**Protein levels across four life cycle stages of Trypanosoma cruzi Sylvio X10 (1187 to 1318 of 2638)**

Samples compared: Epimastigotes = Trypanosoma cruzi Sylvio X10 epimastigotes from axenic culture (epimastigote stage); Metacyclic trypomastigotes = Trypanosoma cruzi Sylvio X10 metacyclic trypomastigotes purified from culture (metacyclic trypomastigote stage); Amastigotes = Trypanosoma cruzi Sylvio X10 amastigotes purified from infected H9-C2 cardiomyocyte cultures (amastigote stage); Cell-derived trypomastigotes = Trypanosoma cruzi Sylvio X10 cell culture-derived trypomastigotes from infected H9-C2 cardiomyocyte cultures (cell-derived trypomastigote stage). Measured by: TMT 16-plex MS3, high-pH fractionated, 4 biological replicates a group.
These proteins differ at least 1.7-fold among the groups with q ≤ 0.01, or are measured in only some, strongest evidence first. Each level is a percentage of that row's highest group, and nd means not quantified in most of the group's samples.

TCDM_07637 Carbohydrate-binding/sugar hydrolysis domain-containing protein; Epimastigotes = 44, Metacyclic trypomastigotes = 77, Amastigotes = 30, Cell-derived trypomastigotes = 100
TCDM_00707 Lanosterol 14-alpha-demethylase; Epimastigotes = 100, Metacyclic trypomastigotes = 37, Amastigotes = 35, Cell-derived trypomastigotes = 61
TCDM_06623 Flap endonuclease 1; Epimastigotes = 100, Metacyclic trypomastigotes = 25, Amastigotes = 43, Cell-derived trypomastigotes = 44
pfk ATP-dependent 6-phosphofructokinase; Epimastigotes = 48, Metacyclic trypomastigotes = 53, Amastigotes = 36, Cell-derived trypomastigotes = 100
C4B63_33g144 Transglutaminase-like domain-containing protein; Epimastigotes = 48, Metacyclic trypomastigotes = 100, Amastigotes = 25, Cell-derived trypomastigotes = 50
Tc00.1047053511909.40 Succinate dehydrogenase [ubiquinone] flavoprotein subunit, mitochondrial; Epimastigotes = 40, Metacyclic trypomastigotes = 86, Amastigotes = 100, Cell-derived trypomastigotes = 77
C4B63_34g366 Uncharacterized protein; Epimastigotes = 100, Metacyclic trypomastigotes = 33, Amastigotes = 29, Cell-derived trypomastigotes = 51
C4B63_14g155 Paraflagellar rod component; Epimastigotes = 17, Metacyclic trypomastigotes = 100, Amastigotes = 18, Cell-derived trypomastigotes = 83
TCDM_08209 Uncharacterized protein; Epimastigotes = 42, Metacyclic trypomastigotes = 72, Amastigotes = 24, Cell-derived trypomastigotes = 100
C4B63_12g253 Putative GTP-binding protein; Epimastigotes = 54, Metacyclic trypomastigotes = 43, Amastigotes = 100, Cell-derived trypomastigotes = 34
C4B63_207g13 Aldo/keto reductase; Epimastigotes = 91, Metacyclic trypomastigotes = 100, Amastigotes = 30, Cell-derived trypomastigotes = 22
C4B63_55g34 Paraflagellar rod protein 2; Epimastigotes = 24, Metacyclic trypomastigotes = 100, Amastigotes = 17, Cell-derived trypomastigotes = 79
TCDM_13639 DUF3456 domain-containing protein; Epimastigotes = 33, Metacyclic trypomastigotes = 40, Amastigotes = 68, Cell-derived trypomastigotes = 100
TCDM_01863 Sodium stibogluconate resistance protein; Epimastigotes = 30, Metacyclic trypomastigotes = 100, Amastigotes = 21, Cell-derived trypomastigotes = 38
Tc00.1047053508661.34 Mitochondrial ATP synthase epsilon chain; Epimastigotes = 54, Metacyclic trypomastigotes = 100, Amastigotes = 74, Cell-derived trypomastigotes = 37
Tc00.1047053509875.170 Protein-serine/threonine kinase; Epimastigotes = 86, Metacyclic trypomastigotes = 100, Amastigotes = 69, Cell-derived trypomastigotes = 36
C4B63_19g141 Electron transfer flavoprotein subunit beta; Epimastigotes = 38, Metacyclic trypomastigotes = 100, Amastigotes = 99, Cell-derived trypomastigotes = 56
C3747_32g246c Uncharacterized protein; Epimastigotes = 25, Metacyclic trypomastigotes = 100, Amastigotes = 36, Cell-derived trypomastigotes = 81
TCDM_02504 WW domain-containing protein; Epimastigotes = 100, Metacyclic trypomastigotes = 37, Amastigotes = 13, Cell-derived trypomastigotes = 19
C3747_89g172 Importin subunit alpha; Epimastigotes = 100, Metacyclic trypomastigotes = 48, Amastigotes = 38, Cell-derived trypomastigotes = 43
C4B63_39g354 EF-hand domain-containing protein; Epimastigotes = 27, Metacyclic trypomastigotes = 100, Amastigotes = 37, Cell-derived trypomastigotes = 65
Tc00.1047053510897.6 Dynein light chain; Epimastigotes = 65, Metacyclic trypomastigotes = 100, Amastigotes = 22, Cell-derived trypomastigotes = 80
C4B63_10g125 Ankyrin repeat protein; Epimastigotes = 24, Metacyclic trypomastigotes = 94, Amastigotes = 48, Cell-derived trypomastigotes = 100
C3747_96g103 Protein phosphatase inhibitor 2; Epimastigotes = 100, Metacyclic trypomastigotes = 33, Amastigotes = 40, Cell-derived trypomastigotes = 57
C4B63_2g211 Flagellum attachment zone protein 4; Epimastigotes = 26, Metacyclic trypomastigotes = 92, Amastigotes = 27, Cell-derived trypomastigotes = 100
C4B63_16g157 Cilia- and flagella-associated protein 53; Epimastigotes = 57, Metacyclic trypomastigotes = 100, Amastigotes = 17, Cell-derived trypomastigotes = 65
TCDM_07694 Uncharacterized protein; Epimastigotes = 34, Metacyclic trypomastigotes = 100, Amastigotes = 74, Cell-derived trypomastigotes = 75
C3747_199g4 Putative cation-transporting ATPase; Epimastigotes = 100, Metacyclic trypomastigotes = 35, Amastigotes = 30, Cell-derived trypomastigotes = 76
C4B63_44g118 Uncharacterized protein; Epimastigotes = 100, Metacyclic trypomastigotes = 40, Amastigotes = 33, Cell-derived trypomastigotes = 55
C3747_155g32 RNA-binding protein NOB1; Epimastigotes = 100, Metacyclic trypomastigotes = 38, Amastigotes = 33, Cell-derived trypomastigotes = 87
TCDM_06835 Uncharacterized protein; Epimastigotes = 100, Metacyclic trypomastigotes = 28, Amastigotes = 44, Cell-derived trypomastigotes = 76
C4B63_48g140 Leucine-rich repeat protein (LRRP); Epimastigotes = 45, Metacyclic trypomastigotes = 100, Amastigotes = 28, Cell-derived trypomastigotes = 70
C4B63_14g92 Saposin B-type domain-containing protein; Epimastigotes = 48, Metacyclic trypomastigotes = 31, Amastigotes = 27, Cell-derived trypomastigotes = 100
C4B63_22g68 Putative rRNA biogenesis protein; Epimastigotes = 85, Metacyclic trypomastigotes = 33, Amastigotes = 91, Cell-derived trypomastigotes = 100
C4B63_30g231 Bifunctional dihydrofolate reductase-thymidylate synthase; Epimastigotes = 100, Metacyclic trypomastigotes = 63, Amastigotes = 31, Cell-derived trypomastigotes = 44
C4B63_10g442 Peroxin-7; Epimastigotes = 100, Metacyclic trypomastigotes = 45, Amastigotes = 25, Cell-derived trypomastigotes = 54
TCDM_10054 Uncharacterized protein; Epimastigotes = 56, Metacyclic trypomastigotes = 41, Amastigotes = 100, Cell-derived trypomastigotes = 37
C3747_14g68 Multicopper oxidase; Epimastigotes = 75, Metacyclic trypomastigotes = 100, Amastigotes = 41, Cell-derived trypomastigotes = 28
TCDM_05764 protein-synthesizing GTPase; Epimastigotes = 35, Metacyclic trypomastigotes = 69, Amastigotes = 66, Cell-derived trypomastigotes = 100
C4B63_293g3 Uncharacterized protein; Epimastigotes = 100, Metacyclic trypomastigotes = 35, Amastigotes = 34, Cell-derived trypomastigotes = 25
C4B63_2g569 BAR domain-containing protein; Epimastigotes = 33, Metacyclic trypomastigotes = 85, Amastigotes = 24, Cell-derived trypomastigotes = 100
C4B63_43g197 Flagellum attachment zone protein 6; Epimastigotes = 27, Metacyclic trypomastigotes = 49, Amastigotes = 33, Cell-derived trypomastigotes = 100
C4B63_4g469 C-CAP/cofactor C-like domain-containing protein; Epimastigotes = 45, Metacyclic trypomastigotes = 46, Amastigotes = 100, Cell-derived trypomastigotes = 44
C4B63_23g234 Putative inosine-adenosine-guanosine-nucleosidehydrolase; Epimastigotes = 31, Metacyclic trypomastigotes = 71, Amastigotes = 83, Cell-derived trypomastigotes = 100
C3747_184g52 Putative guide RNA associated protein, GAP1; Epimastigotes = 80, Metacyclic trypomastigotes = 35, Amastigotes = 100, Cell-derived trypomastigotes = 81
TCDM_02234 Uncharacterized protein; Epimastigotes = 23, Metacyclic trypomastigotes = 81, Amastigotes = 31, Cell-derived trypomastigotes = 100
TCDM_00584 Phosphatidylinositol-4-phosphate 5-kinase; Epimastigotes = 25, Metacyclic trypomastigotes = 71, Amastigotes = 43, Cell-derived trypomastigotes = 100
TCDM_00861 Ubiquitin carboxyl-terminal hydrolase; Epimastigotes = 100, Metacyclic trypomastigotes = 72, Amastigotes = 39, Cell-derived trypomastigotes = 53
C4B63_13g242 Putative 40S ribosomal protein S10; Epimastigotes = 97, Metacyclic trypomastigotes = 40, Amastigotes = 39, Cell-derived trypomastigotes = 100
C4B63_224g23 Putative metacaspase; Epimastigotes = 31, Metacyclic trypomastigotes = 54, Amastigotes = 51, Cell-derived trypomastigotes = 100
C4B63_97g36 Plasma membrane ATPase; Epimastigotes = 55, Metacyclic trypomastigotes = 100, Amastigotes = 32, Cell-derived trypomastigotes = 34
C4B63_4g497 GDP-mannose 4,6-dehydratase; Epimastigotes = 50, Metacyclic trypomastigotes = 45, Amastigotes = 100, Cell-derived trypomastigotes = 30
TCDM_02119 Homoserine kinase; Epimastigotes = 76, Metacyclic trypomastigotes = 100, Amastigotes = 29, Cell-derived trypomastigotes = 49
C4B63_7g172 Uncharacterized protein; Epimastigotes = 30, Metacyclic trypomastigotes = 100, Amastigotes = 25, Cell-derived trypomastigotes = 56
TCDM_09604 Pep3/Vps18/deep orange beta-propeller domain-containing protein; Epimastigotes = 28, Metacyclic trypomastigotes = 59, Amastigotes = 100, Cell-derived trypomastigotes = 43
Tc00.1047053510575.20 Uncharacterized protein; Epimastigotes = 33, Metacyclic trypomastigotes = 100, Amastigotes = 30, Cell-derived trypomastigotes = 39
ECC02_003877 C3H1-type domain-containing protein; Epimastigotes = 23, Metacyclic trypomastigotes = 100, Amastigotes = 43, Cell-derived trypomastigotes = 24
TCDM_04711 Uncharacterized protein; Epimastigotes = 23, Metacyclic trypomastigotes = 100, Amastigotes = 33, Cell-derived trypomastigotes = 69
C4B63_7g353 Uncharacterized protein; Epimastigotes = 39, Metacyclic trypomastigotes = 100, Amastigotes = 29, Cell-derived trypomastigotes = 70
C4B63_52g30 Uncharacterized protein; Epimastigotes = 25, Metacyclic trypomastigotes = 100, Amastigotes = 51, Cell-derived trypomastigotes = 80
C3747_4g682 Glucosidase 2 subunit beta; Epimastigotes = 77, Metacyclic trypomastigotes = 37, Amastigotes = 92, Cell-derived trypomastigotes = 100
MOQ_000118 Basal body component, putative; Epimastigotes = 34, Metacyclic trypomastigotes = 59, Amastigotes = 100, Cell-derived trypomastigotes = 89
C3747_14g65 Eukaryotic translation initiation factor 2 subunit alpha; Epimastigotes = 100, Metacyclic trypomastigotes = 55, Amastigotes = 38, Cell-derived trypomastigotes = 65
Tc00.1047053506789.340 Uncharacterized protein; Epimastigotes = 43, Metacyclic trypomastigotes = 100, Amastigotes = nd, Cell-derived trypomastigotes = 27
C4B63_14g37 RanBD1 domain-containing protein; Epimastigotes = 36, Metacyclic trypomastigotes = 33, Amastigotes = 100, Cell-derived trypomastigotes = 56
TCDM_14097 EF-hand domain-containing protein; Epimastigotes = 23, Metacyclic trypomastigotes = 81, Amastigotes = 68, Cell-derived trypomastigotes = 100
C3747_10g289 Calmodulin; Epimastigotes = 59, Metacyclic trypomastigotes = 100, Amastigotes = 25, Cell-derived trypomastigotes = 51
ECC02_004772 NUP-1 protein; Epimastigotes = 73, Metacyclic trypomastigotes = 100, Amastigotes = 98, Cell-derived trypomastigotes = 44
C4B63_111g39 non-specific serine/threonine protein kinase; Epimastigotes = 41, Metacyclic trypomastigotes = 70, Amastigotes = 100, Cell-derived trypomastigotes = 93
C4B63_22g51 Cytidyltransferase-like domain-containing protein; Epimastigotes = 24, Metacyclic trypomastigotes = 100, Amastigotes = 54, Cell-derived trypomastigotes = 64
C3747_107g50 Putative retrotransposon hot spot (RHS) protein; Epimastigotes = 37, Metacyclic trypomastigotes = 100, Amastigotes = 98, Cell-derived trypomastigotes = 52
C3747_137g71 Serine/threonine-protein phosphatase; Epimastigotes = 33, Metacyclic trypomastigotes = 62, Amastigotes = 100, Cell-derived trypomastigotes = 65
C4B63_45g228 Paraflagellar rod component; Epimastigotes = 21, Metacyclic trypomastigotes = 100, Amastigotes = 31, Cell-derived trypomastigotes = 67
Tc00.1047053510149.140 RNA-binding protein, putative; Epimastigotes = 100, Metacyclic trypomastigotes = 29, Amastigotes = 29, Cell-derived trypomastigotes = 40
TCDM_02041 WD repeat-containing protein 19; Epimastigotes = 38, Metacyclic trypomastigotes = 100, Amastigotes = 90, Cell-derived trypomastigotes = 69
TCDM_14496 Bromo domain-containing protein; Epimastigotes = 52, Metacyclic trypomastigotes = 41, Amastigotes = 100, Cell-derived trypomastigotes = 35
C4B63_133g41 Putative dynein heavy chain; Epimastigotes = 24, Metacyclic trypomastigotes = 100, Amastigotes = 37, Cell-derived trypomastigotes = 73
C4B63_1g39 Putative paraflagellar rod component; Epimastigotes = 28, Metacyclic trypomastigotes = 100, Amastigotes = 22, Cell-derived trypomastigotes = 84
C4B63_17g96 Dynein intermediate chain 1, axonemal; Epimastigotes = 55, Metacyclic trypomastigotes = 100, Amastigotes = 20, Cell-derived trypomastigotes = 65
TCDM_04844 H(+)-exporting diphosphatase; Epimastigotes = 97, Metacyclic trypomastigotes = 82, Amastigotes = 100, Cell-derived trypomastigotes = 35
C4B63_14g184 Uncharacterized protein; Epimastigotes = 42, Metacyclic trypomastigotes = 86, Amastigotes = 100, Cell-derived trypomastigotes = 51
MOQ_000399 Eukaryotic translation initiation factor 3 subunit a; Epimastigotes = 100, Metacyclic trypomastigotes = 46, Amastigotes = 30, Cell-derived trypomastigotes = 53
C4B63_81g92 Phosphomannomutase; Epimastigotes = 82, Metacyclic trypomastigotes = 38, Amastigotes = 100, Cell-derived trypomastigotes = 96
TCDM_03244 Flagellum-adhesion glycoprotein; Epimastigotes = 31, Metacyclic trypomastigotes = 78, Amastigotes = 100, Cell-derived trypomastigotes = 66
TCDM_10216 EF-hand domain-containing family member C2; Epimastigotes = 47, Metacyclic trypomastigotes = 100, Amastigotes = 22, Cell-derived trypomastigotes = 62
P26795 Large ribosomal subunit protein P2-B; Epimastigotes = 100, Metacyclic trypomastigotes = 39, Amastigotes = 35, Cell-derived trypomastigotes = 78
TCDM_02172 Replication factor C; Epimastigotes = 100, Metacyclic trypomastigotes = 26, Amastigotes = 49, Cell-derived trypomastigotes = 40
TCDM_01262 Uncharacterized protein; Epimastigotes = 22, Metacyclic trypomastigotes = 100, Amastigotes = 50, Cell-derived trypomastigotes = 55
TCDM_05949 Dynein regulatory complex protein 1/2 N-terminal domain-containing protein; Epimastigotes = 22, Metacyclic trypomastigotes = 100, Amastigotes = 47, Cell-derived trypomastigotes = 63
Tc00.1047053507667.11 GPI ethanolamine phosphate transferase 3; Epimastigotes = 44, Metacyclic trypomastigotes = 37, Amastigotes = 80, Cell-derived trypomastigotes = 100
Tc00.1047053506963.90 Calmodulin, putative; Epimastigotes = 22, Metacyclic trypomastigotes = 100, Amastigotes = 34, Cell-derived trypomastigotes = 63
C4B63_133g39 Uncharacterized protein; Epimastigotes = 29, Metacyclic trypomastigotes = 100, Amastigotes = 36, Cell-derived trypomastigotes = 88
C3747_13g41 Putative arginine N-methyltransferase; Epimastigotes = 100, Metacyclic trypomastigotes = 31, Amastigotes = 33, Cell-derived trypomastigotes = 37
C3747_91g73 Spindle assembly abnormal protein 6 N-terminal domain-containing protein; Epimastigotes = 54, Metacyclic trypomastigotes = 54, Amastigotes = 100, Cell-derived trypomastigotes = 35
Tc00.1047053506999.30 Uncharacterized protein; Epimastigotes = 100, Metacyclic trypomastigotes = 30, Amastigotes = 53, Cell-derived trypomastigotes = 79
C3747_2g300 Putative mitochondrial carrier protein; Epimastigotes = 100, Metacyclic trypomastigotes = 70, Amastigotes = 26, Cell-derived trypomastigotes = 62
C3747_12g423 Putative Paraflagellar Rod Proteome Component 9; Epimastigotes = 23, Metacyclic trypomastigotes = 100, Amastigotes = 29, Cell-derived trypomastigotes = 74
C3747_148g106 Uncharacterized protein; Epimastigotes = 22, Metacyclic trypomastigotes = 100, Amastigotes = 39, Cell-derived trypomastigotes = 92
TCDM_14444 Vesicle-associated membrane protein; Epimastigotes = 51, Metacyclic trypomastigotes = 48, Amastigotes = 100, Cell-derived trypomastigotes = 36
Tc00.1047053511807.50 Uncharacterized protein; Epimastigotes = 59, Metacyclic trypomastigotes = 42, Amastigotes = 100, Cell-derived trypomastigotes = 35
TCDM_00165 Peroxin 19; Epimastigotes = 100, Metacyclic trypomastigotes = 30, Amastigotes = 36, Cell-derived trypomastigotes = 46
C3747_116g35 Ribosomal protein S10p/S20; Epimastigotes = 100, Metacyclic trypomastigotes = 27, Amastigotes = 22, Cell-derived trypomastigotes = 52
Tc00.1047053503643.30 Uncharacterized protein; Epimastigotes = 25, Metacyclic trypomastigotes = 100, Amastigotes = 40, Cell-derived trypomastigotes = 89
Tc00.1047053511815.50 C3H1-type domain-containing protein; Epimastigotes = 100, Metacyclic trypomastigotes = 35, Amastigotes = 28, Cell-derived trypomastigotes = 38
C3747_74g75 ATP-dependent protease ATPase subunit HslU2; Epimastigotes = 100, Metacyclic trypomastigotes = 71, Amastigotes = 37, Cell-derived trypomastigotes = 52
C4B63_442g10 Cilia- and flagella-associated protein 299; Epimastigotes = 40, Metacyclic trypomastigotes = 100, Amastigotes = 25, Cell-derived trypomastigotes = 63
TCDM_03990 Monooxygenase; Epimastigotes = 46, Metacyclic trypomastigotes = 35, Amastigotes = 100, Cell-derived trypomastigotes = 62
C4B63_43g74 Putative retrotransposon hot spot (RHS) protein; Epimastigotes = 76, Metacyclic trypomastigotes = 100, Amastigotes = 64, Cell-derived trypomastigotes = 39
TCDM_06177 Translation initiation factor beta propellor-like domain-containing protein; Epimastigotes = 31, Metacyclic trypomastigotes = 58, Amastigotes = 100, Cell-derived trypomastigotes = 69
TCDM_05053 ATP-dependent zinc metallopeptidase; Epimastigotes = 54, Metacyclic trypomastigotes = 76, Amastigotes = 100, Cell-derived trypomastigotes = 44
TCDM_07745 Regulatory subunit of protein kinase a-like protein; Epimastigotes = 22, Metacyclic trypomastigotes = 100, Amastigotes = 20, Cell-derived trypomastigotes = 85
C4B63_25g234 RNA cytidine acetyltransferase; Epimastigotes = 100, Metacyclic trypomastigotes = 35, Amastigotes = 29, Cell-derived trypomastigotes = 57
C4B63_59g117 EF-hand domain-containing family member C2; Epimastigotes = 26, Metacyclic trypomastigotes = 100, Amastigotes = 49, Cell-derived trypomastigotes = 100
C4B63_49g118 UDP-galactose transporter; Epimastigotes = 100, Metacyclic trypomastigotes = 35, Amastigotes = 42, Cell-derived trypomastigotes = 69
C3747_33g87 Centrin-3; Epimastigotes = 64, Metacyclic trypomastigotes = 100, Amastigotes = 25, Cell-derived trypomastigotes = 64
C4B63_30g130 Mitochondrial RNA binding complex 1 subunit; Epimastigotes = 100, Metacyclic trypomastigotes = 51, Amastigotes = 37, Cell-derived trypomastigotes = 43
TCDM_02568 NADH-cytochrome b5 reductase; Epimastigotes = 49, Metacyclic trypomastigotes = 100, Amastigotes = 67, Cell-derived trypomastigotes = 40
C4B63_20g349 Uncharacterized protein; Epimastigotes = 41, Metacyclic trypomastigotes = 50, Amastigotes = 100, Cell-derived trypomastigotes = 75
Tc00.1047053511867.190 Tubulin gamma chain; Epimastigotes = 41, Metacyclic trypomastigotes = 52, Amastigotes = 100, Cell-derived trypomastigotes = 57
TCDM_06209 Fatty acyl CoA synthetase 2; Epimastigotes = 37, Metacyclic trypomastigotes = 90, Amastigotes = 100, Cell-derived trypomastigotes = 56
TCDM_06407 Acyl-CoA dehydrogenase; Epimastigotes = 54, Metacyclic trypomastigotes = 100, Amastigotes = 95, Cell-derived trypomastigotes = 45
TCDM_14195 Heat shock protein 20; Epimastigotes = 63, Metacyclic trypomastigotes = 78, Amastigotes = 100, Cell-derived trypomastigotes = 34
TCDM_07856 Dynein heavy chain; Epimastigotes = 23, Metacyclic trypomastigotes = 100, Amastigotes = 41, Cell-derived trypomastigotes = 68
TCDM_06747 Uncharacterized protein; Epimastigotes = 43, Metacyclic trypomastigotes = 100, Amastigotes = 20, Cell-derived trypomastigotes = 65
TCDM_01574 Nucleoporin; Epimastigotes = 54, Metacyclic trypomastigotes = 84, Amastigotes = 100, Cell-derived trypomastigotes = 45
ATOM69 ATOM69 protein; Epimastigotes = 100, Metacyclic trypomastigotes = 43, Amastigotes = 34, Cell-derived trypomastigotes = 48
C4B63_13g189 Putative ubiquitin-like protein; Epimastigotes = 100, Metacyclic trypomastigotes = 35, Amastigotes = 56, Cell-derived trypomastigotes = 52
Tc00.1047053504105.20 Eukaryotic translation initiation factor 5, putative; Epimastigotes = 100, Metacyclic trypomastigotes = 42, Amastigotes = 33, Cell-derived trypomastigotes = 43
TCDM_01947 ABC transporter; Epimastigotes = 47, Metacyclic trypomastigotes = 64, Amastigotes = 36, Cell-derived trypomastigotes = 100
C4B63_157g28 peptidylprolyl isomerase; Epimastigotes = 65, Metacyclic trypomastigotes = 33, Amastigotes = 100, Cell-derived trypomastigotes = 75
TCDM_08009 Isovaleryl-coA dehydrogenase; Epimastigotes = 39, Metacyclic trypomastigotes = 41, Amastigotes = 100, Cell-derived trypomastigotes = 87
C3747_103g120 Flagellum attachment zone protein 14; Epimastigotes = 35, Metacyclic trypomastigotes = 100, Amastigotes = 61, Cell-derived trypomastigotes = 39